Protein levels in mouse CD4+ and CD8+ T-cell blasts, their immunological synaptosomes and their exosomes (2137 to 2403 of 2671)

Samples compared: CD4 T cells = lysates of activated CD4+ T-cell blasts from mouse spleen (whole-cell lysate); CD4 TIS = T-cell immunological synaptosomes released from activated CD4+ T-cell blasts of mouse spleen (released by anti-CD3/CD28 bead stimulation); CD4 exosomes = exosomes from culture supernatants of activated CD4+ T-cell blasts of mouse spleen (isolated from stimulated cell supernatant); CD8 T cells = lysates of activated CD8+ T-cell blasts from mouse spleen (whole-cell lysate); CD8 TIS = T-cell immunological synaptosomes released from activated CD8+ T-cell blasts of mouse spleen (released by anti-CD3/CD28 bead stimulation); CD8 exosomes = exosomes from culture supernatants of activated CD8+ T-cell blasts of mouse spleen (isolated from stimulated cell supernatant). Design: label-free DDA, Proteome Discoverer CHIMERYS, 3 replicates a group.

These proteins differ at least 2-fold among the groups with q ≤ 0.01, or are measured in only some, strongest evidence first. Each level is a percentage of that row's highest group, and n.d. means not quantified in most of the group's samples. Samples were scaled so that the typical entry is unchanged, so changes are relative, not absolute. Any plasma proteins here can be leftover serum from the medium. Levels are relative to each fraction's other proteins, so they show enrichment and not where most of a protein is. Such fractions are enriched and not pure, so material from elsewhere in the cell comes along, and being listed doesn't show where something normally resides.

Gene,Description,CD4 T cells,CD4 TIS,CD4 exosomes,CD8 T cells,CD8 TIS,CD8 exosomes
Elp3,Elongator complex protein 3,63,21,n.d.,74,100,42
Napg,Gamma-soluble NSF attachment protein,30,39,100,25,28,47
Gpr68,G-protein coupled receptor 68,n.d.,15,100,n.d.,65,35
Psmc3,26S proteasome regulatory subunit 6A,82,27,24,84,30,100
Psmc6,26S proteasome regulatory subunit 10B,97,21,29,100,43,55
Arhgap1,Rho GTPase-activating protein 1,34,71,100,25,63,32
Eif4g1,Eukaryotic translation initiation factor 4 gamma 1,90,33,19,100,50,45
Arfip1,Arfaptin-1,57,100,14,58,16,40
Ndc80,Kinetochore protein NDC80 homolog,n.d.,13,n.d.,n.d.,n.d.,100
Dhrs4,Dehydrogenase/reductase SDR family member 4,34,46,32,16,13,100
Pde12,"2',5'-phosphodiesterase 12",100,17,32,92,82,n.d.
Atp5pd,"ATP synthase peripheral stalk subunit d, mitochondrial",100,24,65,89,61,n.d.
Elac2,Zinc phosphodiesterase ELAC protein 2,88,n.d.,n.d.,100,n.d.,22
Nsd1,"Histone-lysine N-methyltransferase, H3 lysine-36 specific",60,28,100,66,81,50
Rpl21,Large ribosomal subunit protein eL21,57,29,100,64,66,50
Cat,Catalase,88,48,19,65,45,100
Rbbp7,Histone-binding protein RBBP7,100,20,16,93,20,40
Csnk2a1,Casein kinase II subunit alpha,42,28,31,40,25,100
Tkt,Transketolase,100,31,73,85,40,55
Rrp8,Ribosomal RNA-processing protein 8,100,n.d.,n.d.,87,n.d.,20
Naxe,NAD(P)H-hydrate epimerase,72,39,19,100,25,24
Pold1,DNA polymerase delta catalytic subunit,100,79,15,88,17,91
Dennd4b,DENN domain-containing protein 4B,36,100,18,42,67,64
Agps,"Alkyldihydroxyacetonephosphate synthase, peroxisomal",21,23,74,27,100,n.d.
Fkbp5,Peptidyl-prolyl cis-trans isomerase FKBP5,71,13,14,100,99,56
Lrrfip2,Leucine-rich repeat flightless-interacting protein 2,n.d.,42,100,n.d.,71,18
Stx16,Syntaxin-16,25,n.d.,n.d.,13,n.d.,100
Dctn1,Dynactin subunit 1,55,27,96,55,100,49
Swap70,Switch-associated protein 70,86,100,n.d.,45,13,n.d.
Smchd1,Structural maintenance of chromosomes flexible hinge domain-containing protein 1,100,65,40,84,54,16
Atp11a,Phospholipid-transporting ATPase IH,n.d.,100,n.d.,n.d.,16,34
Psmb9,Proteasome subunit beta type-9,91,47,28,99,20,100
Col1a1,Collagen alpha-1(I) chain,n.d.,14,33,n.d.,n.d.,100
Eefsec,Selenocysteine-specific elongation factor,100,23,23,61,17,14
Pfdn2,Prefoldin subunit 2,96,39,20,100,38,61
Tap2,Antigen peptide transporter 2,63,28,100,82,87,39
Neil3,Endonuclease 8-like 3,15,100,36,n.d.,39,20
Sf3b6,Splicing factor 3B subunit 6,80,14,100,63,38,50
Rigi,Antiviral innate immune response receptor RIG-I,64,100,48,43,59,20
Mgat1,"Alpha-1,3-mannosyl-glycoprotein 2-beta-N-acetylglucosaminyltransferase",21,13,20,32,14,100
Ppid,Peptidyl-prolyl cis-trans isomerase D,75,45,16,100,48,91
Nmi,N-myc-interactor,82,21,14,100,49,35
Immt,MICOS complex subunit Mic60,60,75,100,53,58,20
Snrpa1,U2 small nuclear ribonucleoprotein A',100,31,16,95,23,38
Nol11,Nucleolar protein 11,72,44,100,74,89,28
Calm2,Calmodulin-2,20,43,100,42,66,53
Ppil4,Peptidyl-prolyl cis-trans isomerase-like 4,100,n.d.,14,52,14,n.d.
Samhd1,Deoxynucleoside triphosphate triphosphohydrolase SAMHD1,100,26,58,75,35,25
Ydjc,Carbohydrate deacetylase,n.d.,97,15,n.d.,n.d.,100
Rpl15,Large ribosomal subunit protein eL15,39,30,69,41,100,58
Ctsd,Cathepsin D,41,23,55,52,100,37
Thoc6,THO complex subunit 6 homolog,100,n.d.,n.d.,99,n.d.,13
Cryl1,Lambda-crystallin homolog,100,22,n.d.,72,n.d.,34
Purb,Transcriptional regulator protein Pur-beta,100,14,49,69,19,27
Atp6v0d1,V-type proton ATPase subunit d 1,18,42,56,20,26,100
Phc2,Polyhomeotic-like protein 2,100,77,n.d.,n.d.,16,n.d.
Cand1,Cullin-associated NEDD8-dissociated protein 1,46,59,60,38,49,100
Cdca8,Borealin,100,n.d.,n.d.,61,33,15
Aldoa,Fructose-bisphosphate aldolase A,26,96,84,33,100,47
Aldh2,"Aldehyde dehydrogenase, mitochondrial",100,42,30,31,n.d.,25
Man1a1,"Mannosyl-oligosaccharide 1,2-alpha-mannosidase IA",13,n.d.,100,11,23,32
Sf3b4,Splicing factor 3B subunit 4,100,n.d.,n.d.,86,n.d.,23
Strap,Serine-threonine kinase receptor-associated protein,85,40,22,100,22,82
Eif2s1,Eukaryotic translation initiation factor 2 subunit 1,91,35,36,100,52,71
Rps13,Small ribosomal subunit protein uS15,95,33,30,100,36,66
Pa2g4,Proliferation-associated protein 2G4,80,22,73,92,100,41
Mtss1,Protein MTSS 1,n.d.,97,17,n.d.,48,100
Rpl29,Large ribosomal subunit protein eL29,100,n.d.,n.d.,84,n.d.,28
Sart1,U4/U6.U5 tri-snRNP-associated protein 1,100,n.d.,72,74,34,27
Fasn,Fatty acid synthase,27,26,100,29,50,35
Hspa8,Heat shock cognate 71 kDa protein,33,55,100,37,59,70
Lancl1,Glutathione S-transferase LANCL1,91,100,23,69,20,43
Baz2a,Bromodomain adjacent to zinc finger domain protein 2A,n.d.,n.d.,100,8,47,n.d.
Ap2b1,AP-2 complex subunit beta,32,49,82,42,47,100
Snrpd2,Small nuclear ribonucleoprotein Sm D2,74,27,100,69,48,32
Asap2,"Arf-GAP with SH3 domain, ANK repeat and PH domain-containing protein 2",24,100,97,32,55,58
Picalm,Phosphatidylinositol-binding clathrin assembly protein,25,21,100,36,14,59
Agap2,"Arf-GAP with GTPase, ANK repeat and PH domain-containing protein 2",n.d.,100,18,n.d.,47,n.d.
Gdi2,Rab GDP dissociation inhibitor beta,36,72,59,38,55,100
Gimap4,GTPase IMAP family member 4,78,100,41,59,80,27
Psmd7,26S proteasome non-ATPase regulatory subunit 7,59,20,100,73,91,66
Etf1,Eukaryotic peptide chain release factor subunit 1,54,29,30,65,30,100
Calr,Calreticulin,80,35,85,100,60,48
Foxk1,Forkhead box protein K1,22,8,n.d.,12,100,n.d.
Rpl36a,Large ribosomal subunit protein eL42,31,18,100,27,78,20
Relt,Tumor necrosis factor receptor superfamily member 19L,n.d.,95,11,n.d.,39,100
Tmod3,Tropomodulin-3,34,100,42,27,64,51
Hspbp1,Hsp70-binding protein 1,100,47,35,93,33,85
Bysl,Bystin,45,36,100,53,70,18
Plaa,Phospholipase A-2-activating protein,24,35,69,29,100,23
Tfip11,Tuftelin-interacting protein 11,83,77,26,100,45,38
Ctsb,Cathepsin B,89,100,24,65,53,n.d.
Ap2a2,AP-2 complex subunit alpha-2,31,45,15,39,19,100
Eif4a1,Eukaryotic initiation factor 4A-I,86,50,35,100,64,63
Psma4,Proteasome subunit alpha type-4,45,22,100,49,72,42
Eri1,3'-5' exoribonuclease 1,100,82,18,58,52,n.d.
Atp6ap2,Renin receptor,33,60,100,23,50,n.d.
Rps11,Small ribosomal subunit protein uS17,90,34,100,94,91,62
Dhx58,ATP-dependent RNA helicase DHX58,18,n.d.,100,21,55,n.d.
Glmn,Glomulin,100,49,n.d.,87,27,54
Prc1,Protein regulator of cytokinesis 1,20,55,55,17,100,n.d.
Psmd6,26S proteasome non-ATPase regulatory subunit 6,71,32,67,68,59,100
Ripor1,Rho family-interacting cell polarization regulator 1,n.d.,100,15,n.d.,34,n.d.
Capza2,F-actin-capping protein subunit alpha-2,30,100,54,31,87,90
Cdk7,Cyclin-dependent kinase 7,100,n.d.,n.d.,63,n.d.,21
Atad2,ATPase family AAA domain-containing protein 2,100,19,76,55,65,24
Emd,Emerin,73,n.d.,n.d.,100,n.d.,24
Larp1,La-related protein 1,31,15,100,37,28,31
Tubb2b,Tubulin beta-2B chain,32,n.d.,n.d.,55,n.d.,100
Cstf1,Cleavage stimulation factor subunit 1,81,n.d.,n.d.,100,n.d.,22
Rab37,Ras-related protein Rab-37,n.d.,100,n.d.,19,n.d.,n.d.
Ptpn6,Tyrosine-protein phosphatase non-receptor type 6,54,100,76,40,77,27
Polr1e,DNA-directed RNA polymerase I subunit RPA49,100,n.d.,17,54,n.d.,91
Slc52a2,"Solute carrier family 52, riboflavin transporter, member 2",n.d.,18,100,n.d.,29,7
Tubb5,Tubulin beta-5 chain,100,43,33,96,50,58
Rps8,Small ribosomal subunit protein eS8,57,29,39,65,43,100
Atp7a,Copper-transporting ATPase 1,n.d.,100,56,n.d.,88,26
F10,Coagulation factor X,n.d.,42,100,n.d.,45,40
Noc4l,Nucleolar complex protein 4 homolog,83,n.d.,n.d.,100,n.d.,37
Ccnl2,Cyclin-L2,19,59,n.d.,n.d.,n.d.,100
Stxbp1,Syntaxin-binding protein 1,n.d.,25,28,n.d.,17,100
Pin1,Peptidyl-prolyl cis-trans isomerase NIMA-interacting 1,60,37,32,100,39,23
Top2b,DNA topoisomerase 2-beta,100,34,69,74,57,40
Lactb2,Endoribonuclease LACTB2,81,67,21,100,35,57
Erp29,Endoplasmic reticulum resident protein 29,100,45,77,82,59,28
Mtmr3,"Phosphatidylinositol-3,5-bisphosphate 3-phosphatase MTMR3",n.d.,100,16,n.d.,28,59
Rps18,Small ribosomal subunit protein uS13,87,29,81,91,100,61
Rpl13a,Large ribosomal subunit protein uL13,36,36,96,37,100,35
Wdr37,WD repeat-containing protein 37,35,73,100,24,81,27
Ikbkb,Inhibitor of nuclear factor kappa-B kinase subunit beta,28,30,19,16,100,36
Polr2b,DNA-directed RNA polymerase II subunit RPB2,100,41,36,96,25,75
Vps45,Vacuolar protein sorting-associated protein 45,90,42,32,100,18,93
Ankrd17,Ankyrin repeat domain-containing protein 17,100,41,n.d.,65,42,29
Ube2i,SUMO-conjugating enzyme UBC9,91,32,46,100,53,61
Itm2a,Integral membrane protein 2A,21,29,100,n.d.,n.d.,79
Ndufb11,"NADH dehydrogenase [ubiquinone] 1 beta subcomplex subunit 11, mitochondrial",8,n.d.,100,26,85,n.d.
Psma1,Proteasome subunit alpha type-1,97,40,78,100,56,83
Ovca2,Esterase OVCA2,100,41,n.d.,74,n.d.,n.d.
Edc4,Enhancer of mRNA-decapping protein 4,100,73,21,91,86,19
Fgl2,Fibroleukin,n.d.,n.d.,61,n.d.,100,19
RTRAF,"RNA transcription, translation and transport factor protein",100,49,38,94,54,62
Gnl2,Nucleolar GTP-binding protein 2,76,24,86,100,80,55
Ubr7,Putative E3 ubiquitin-protein ligase UBR7,91,n.d.,n.d.,100,23,n.d.
Tbx21,T-box transcription factor TBX21,55,n.d.,n.d.,100,21,n.d.
Trappc10,Trafficking protein particle complex subunit 10,97,n.d.,n.d.,100,17,n.d.
Snrpf,Small nuclear ribonucleoprotein F,100,n.d.,22,64,n.d.,n.d.
Rrm1,Ribonucleoside-diphosphate reductase large subunit,64,65,32,51,100,27
Milr1,Allergin-1,n.d.,100,8,n.d.,n.d.,50
Psmc1,26S proteasome regulatory subunit 4,92,45,27,100,43,77
Acly,ATP-citrate synthase,87,39,39,82,39,100
Wdr20,WD repeat-containing protein 20,n.d.,99,41,n.d.,100,20
Exosc2,Exosome complex component RRP4,100,26,69,96,72,19
Rnps1,RNA-binding protein with serine-rich domain 1,46,100,87,36,75,62
Plxna1,Plexin-A1,n.d.,71,100,n.d.,66,20
Tanc1,Protein TANC1,n.d.,54,88,36,100,28
Sptan1,"Spectrin alpha chain, non-erythrocytic 1",57,89,93,34,100,52
Cyb5r4,Cytochrome b5 reductase 4,78,30,n.d.,100,n.d.,82
Drg1,Developmentally-regulated GTP-binding protein 1,100,29,43,98,81,78
Pard6b,Partitioning defective 6 homolog beta,n.d.,20,100,n.d.,25,47
Commd2,COMM domain-containing protein 2,19,19,100,28,17,99
Mrps7,Small ribosomal subunit protein uS7m,100,n.d.,31,83,44,n.d.
Fxr2,RNA-binding protein FXR2,18,90,27,19,97,100
E2f4,Transcription factor E2F4,23,n.d.,100,27,64,n.d.
Dap3,Small ribosomal subunit protein mS29,64,100,n.d.,63,73,17
Rpp30,Ribonuclease P protein subunit p30,100,n.d.,n.d.,94,n.d.,28
Cip2a,Protein CIP2A,77,44,n.d.,100,19,n.d.
Ddx50,ATP-dependent RNA helicase DDX50,100,n.d.,63,99,57,31
Stard4,StAR-related lipid transfer protein 4,27,100,n.d.,43,24,n.d.
Tmem160,Transmembrane protein 160,30,36,100,27,95,n.d.
Msh6,DNA mismatch repair protein Msh6,27,21,91,21,100,26
Lyrm4,LYR motif-containing protein 4,n.d.,40,100,n.d.,23,93
Copg2,Coatomer subunit gamma-2,100,25,n.d.,58,n.d.,61
Vamp7,Vesicle-associated membrane protein 7,17,100,18,20,18,42
Osbpl9,Oxysterol-binding protein-related protein 9,24,n.d.,100,18,43,87
Txnl1,Thioredoxin-like protein 1,80,78,28,100,37,58
Lpxn,Leupaxin,35,81,n.d.,69,100,87
Man2c1,Alpha-mannosidase 2C1,50,n.d.,n.d.,23,n.d.,100
Cc2d1b,Coiled-coil and C2 domain-containing protein 1B,32,89,87,32,94,100
Aqp9,Aquaporin-9,n.d.,22,71,n.d.,100,18
Fibp,Acidic fibroblast growth factor intracellular-binding protein,29,44,100,24,86,34
Stx5,Syntaxin-5,51,n.d.,n.d.,34,n.d.,100
Hmgb3,High mobility group protein B3,100,n.d.,n.d.,55,n.d.,22
Wdr26,WD repeat-containing protein 26,100,55,25,73,31,84
Gsta1,Glutathione S-transferase A1,n.d.,n.d.,100,n.d.,n.d.,14
Rpn1,Dolichyl-diphosphooligosaccharide--protein glycosyltransferase subunit 1,91,42,100,100,83,55
Rad23b,UV excision repair protein RAD23 homolog B,73,36,100,71,35,29
Ddost,Dolichyl-diphosphooligosaccharide--protein glycosyltransferase 48 kDa subunit,70,26,100,84,72,54
Dnajc7,DnaJ homolog subfamily C member 7,38,38,51,38,100,19
Ddx27,Probable ATP-dependent RNA helicase DDX27,53,88,22,62,22,100
Pmvk,Phosphomevalonate kinase,80,46,21,100,22,84
Ddi2,Protein DDI1 homolog 2,24,n.d.,50,89,43,100
Usp5,Ubiquitin carboxyl-terminal hydrolase 5,100,57,38,100,52,43
Ppib,Peptidyl-prolyl cis-trans isomerase B,100,49,49,84,37,38
Pih1d1,PIH1 domain-containing protein 1,77,100,n.d.,68,24,n.d.
Srsf4,Serine/arginine-rich splicing factor 4,30,18,21,100,n.d.,n.d.
Psmb4,Proteasome subunit beta type-4,98,36,96,100,57,85
Igf2bp3,Insulin-like growth factor 2 mRNA-binding protein 3,23,100,56,19,43,32
Sptbn1,"Spectrin beta chain, non-erythrocytic 1",60,85,70,37,100,76
Mlycd,"Malonyl-CoA decarboxylase, mitochondrial",n.d.,35,86,n.d.,100,55
Metap2,Methionine aminopeptidase 2,50,95,100,40,58,25
Magt1,Dolichyl-diphosphooligosaccharide--protein glycosyltransferase subunit MAGT1,89,31,100,82,43,n.d.
Prep,Prolyl endopeptidase,58,34,23,72,32,100
H1-0,Histone H1.0,100,n.d.,n.d.,27,n.d.,n.d.
Snx5,Sorting nexin-5,37,67,42,25,100,31
Aars1,"Alanine--tRNA ligase, cytoplasmic",64,56,31,91,100,56
Utp18,U3 small nucleolar RNA-associated protein 18 homolog,82,26,46,100,26,40
Rtn4,Reticulon-4,41,37,100,38,49,81
Dcaf8,DDB1- and CUL4-associated factor 8,100,20,n.d.,89,n.d.,n.d.
Akt2,RAC-beta serine/threonine-protein kinase,27,80,61,43,48,100
Satb1,DNA-binding protein SATB1,44,36,81,34,100,24
Rab19,Ras-related protein Rab-19,36,68,23,48,32,100
Psma3,Proteasome subunit alpha type-3,98,50,64,98,45,100
Rpl19,Large ribosomal subunit protein eL19,100,43,36,87,51,46
Ctdspl2,CTD small phosphatase-like protein 2,31,100,68,42,54,n.d.
Banf1,Barrier-to-autointegration factor,100,n.d.,91,86,48,29
Ahcy,Adenosylhomocysteinase,100,48,77,74,31,63
Nipsnap1,Protein NipSnap homolog 1,100,n.d.,27,93,n.d.,n.d.
Rangap1,Ran GTPase-activating protein 1,79,35,25,100,26,74
Cyb5b,Cytochrome b5 type B,91,19,n.d.,100,13,26
Fkbp3,Peptidyl-prolyl cis-trans isomerase FKBP3,100,26,40,94,33,26
Rps4x,Small ribosomal subunit protein eS4,92,40,73,100,98,62
Psmd3,26S proteasome non-ATPase regulatory subunit 3,73,36,62,76,60,100
Rps15,Small ribosomal subunit protein uS19,83,25,100,95,47,42
Eif2ak4,eIF-2-alpha kinase GCN2,n.d.,n.d.,89,n.d.,23,100
Adprh,ADP-ribosylhydrolase ARH1,48,58,100,47,66,31
Ccr8,C-C chemokine receptor type 8,n.d.,100,n.d.,21,n.d.,50
Psat1,Phosphoserine aminotransferase,74,81,34,94,46,100
Rpl10,Large ribosomal subunit protein uL16,65,36,82,61,100,64
Gtf3c5,General transcription factor 3C polypeptide 5,100,45,21,86,49,n.d.
Lcp1,Plastin-2,35,100,42,41,78,74
Wdhd1,WD repeat and HMG-box DNA-binding protein 1,100,43,46,98,39,30
Pfkfb4,"6-phosphofructo-2-kinase/fructose-2,6-bisphosphatase 4",28,30,n.d.,n.d.,n.d.,100
Septin11,Septin-11,32,81,82,52,100,29
U2surp,U2 snRNP-associated SURP motif-containing protein,100,46,25,96,26,35
Bzw1,eIF5-mimic protein 2,92,100,34,69,74,51
Eef2,Elongation factor 2,57,64,42,61,52,100
Dhx8,ATP-dependent RNA helicase DHX8,29,63,n.d.,31,61,100
Mapkapk2,MAP kinase-activated protein kinase 2,54,100,23,41,36,32
Rps6,Small ribosomal subunit protein eS6,89,52,73,100,36,80
Eif3l,Eukaryotic translation initiation factor 3 subunit L,95,37,100,95,81,77
Npepps,Puromycin-sensitive aminopeptidase,65,100,30,56,35,80
Sec31a,Protein transport protein Sec31A,51,53,69,46,100,27
Htatip2,Protein HTATIP2,28,100,88,28,92,47
Mogs,Mannosyl-oligosaccharide glucosidase,54,44,88,60,100,31
Eif3e,Eukaryotic translation initiation factor 3 subunit E,91,30,65,100,43,81
Mtmr2,"Phosphatidylinositol-3,5-bisphosphate 3-phosphatase MTMR2",29,43,n.d.,47,n.d.,100
Dpysl2,Dihydropyrimidinase-related protein 2,100,83,41,68,40,81
Psmd1,26S proteasome non-ATPase regulatory subunit 1,95,28,35,92,51,100
Spata13,Spermatogenesis-associated protein 13,n.d.,19,100,n.d.,44,32
Ruvbl2,RuvB-like 2,81,38,41,83,52,100
Eif5,Eukaryotic translation initiation factor 5,74,61,48,100,39,36
Pitpnc1,Cytoplasmic phosphatidylinositol transfer protein 1,48,100,26,34,53,55
Tcp1,T-complex protein 1 subunit alpha,76,58,45,91,55,100
Gimap9,GTPase IMAP family member 9,72,100,51,57,78,38
Man2b1,Lysosomal alpha-mannosidase,48,32,87,29,100,27
Med20,Mediator of RNA polymerase II transcription subunit 20,n.d.,n.d.,n.d.,26,n.d.,100
Ptges3,Prostaglandin E synthase 3,84,43,52,100,40,61
G3bp2,Ras GTPase-activating protein-binding protein 2,100,25,n.d.,96,n.d.,67
Atp6v1e1,V-type proton ATPase subunit E 1,30,42,100,37,46,85
Impdh2,Inosine-5'-monophosphate dehydrogenase 2,96,39,42,100,62,76
Pfkp,"ATP-dependent 6-phosphofructokinase, platelet type",55,52,35,78,100,50
Ccdc50,Coiled-coil domain-containing protein 50,n.d.,31,100,n.d.,26,n.d.
Nop9,Nucleolar protein 9,100,n.d.,n.d.,77,n.d.,39
Vcp,Transitional endoplasmic reticulum ATPase,93,43,90,95,60,100
Egr2,E3 SUMO-protein ligase EGR2,100,n.d.,n.d.,25,50,n.d.
Mblac2,Acyl-coenzyme A thioesterase MBLAC2,22,55,45,n.d.,42,100
Cept1,Choline/ethanolaminephosphotransferase 1,100,24,n.d.,83,n.d.,67